**Proteome of human OCI-Ly7 lymphoma cells under DOT1L or EZH2 inhibition**

OCI-Ly7 is a germinal-centre B-cell-like diffuse large B-cell lymphoma line. The cells were treated with vehicle (DMSO), a DOT1L inhibitor or an EZH2 inhibitor, and whole-cell proteomes were compared. DOT1L methylates histone H3 at lysine 79, a mark linked to active transcription. EZH2 is the catalytic subunit of Polycomb repressive complex 2, which silences genes by trimethylating H3 lysine 27, so blocking it tends to switch Polycomb-silenced genes back on.

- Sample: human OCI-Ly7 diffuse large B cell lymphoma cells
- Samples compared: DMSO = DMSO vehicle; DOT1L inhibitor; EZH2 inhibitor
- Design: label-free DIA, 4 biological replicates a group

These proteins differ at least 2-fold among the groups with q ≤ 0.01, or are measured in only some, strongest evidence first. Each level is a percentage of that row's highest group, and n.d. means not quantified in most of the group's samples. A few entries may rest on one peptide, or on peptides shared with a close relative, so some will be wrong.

| gene name | description | DMSO | DOT1L inhibitor | EZH2 inhibitor |
| --- | --- | --- | --- | --- |
| ACKR3 | Atypical chemokine receptor 3 | 13 | 53 | 100 |
| GLYATL2 | Glycine N-acyltransferase-like protein 2 | 24 | 64 | 100 |
| HSPB1 | Heat shock protein beta-1 | 38 | 66 | 100 |
| AKR1C3/AKR1C4/AKR1C1 | Aldo-keto reductase family 1 member C3 | n.d. | 16 | 100 |
| TAX1BP1 | Tax1-binding protein 1 | 45 | 56 | 100 |
| MAT1A | S-adenosylmethionine synthase isoform type-1 | n.d. | 25 | 100 |
| C12orf60 | Uncharacterized protein C12orf60 | 50 | 24 | 100 |
| ABI2 | Abl interactor 2 | 37 | 100 | 93 |
| RASSF6 | Ras association domain-containing protein 6 | 44 | 65 | 100 |
| HEMGN | Hemogen | 100 | 84 | 44 |
| LRP4 | Low-density lipoprotein receptor-related protein 4 | 38 | 67 | 100 |
| NXN | Nucleoredoxin | 40 | 97 | 100 |
| NDFIP2 | NEDD4 family-interacting protein 2 | 43 | 57 | 100 |
| LAPTM4B | Lysosomal-associated transmembrane protein 4B | 41 | 45 | 100 |
| SLC38A2 | Sodium-coupled neutral amino acid symporter 2 | 46 | 83 | 100 |
| TSPAN3 | Tetraspanin-3 | 45 | 55 | 100 |
| NDFIP1 | NEDD4 family-interacting protein 1 | 49 | 64 | 100 |
| RGN | Regucalcin | 42 | 46 | 100 |
| ACVR1B | Activin receptor type-1B | 40 | 50 | 100 |
| C4A/C4B | Complement C4-A | 42 | 79 | 100 |
| LHFPL2 | LHFPL tetraspan subfamily member 2 protein | 47 | 55 | 100 |
| ENAH | Protein enabled homolog | 49 | 63 | 100 |

Nearly all of the varying proteins reach their highest level under EZH2 inhibition, including ACKR3, HSPB1 and AKR1C3, which was not detected in vehicle-treated cells. This pattern fits the release of Polycomb-silenced genes. Hemogen (HEMGN) is one of the few proteins that goes the other way, falling to less than half its vehicle level with the EZH2 inhibitor.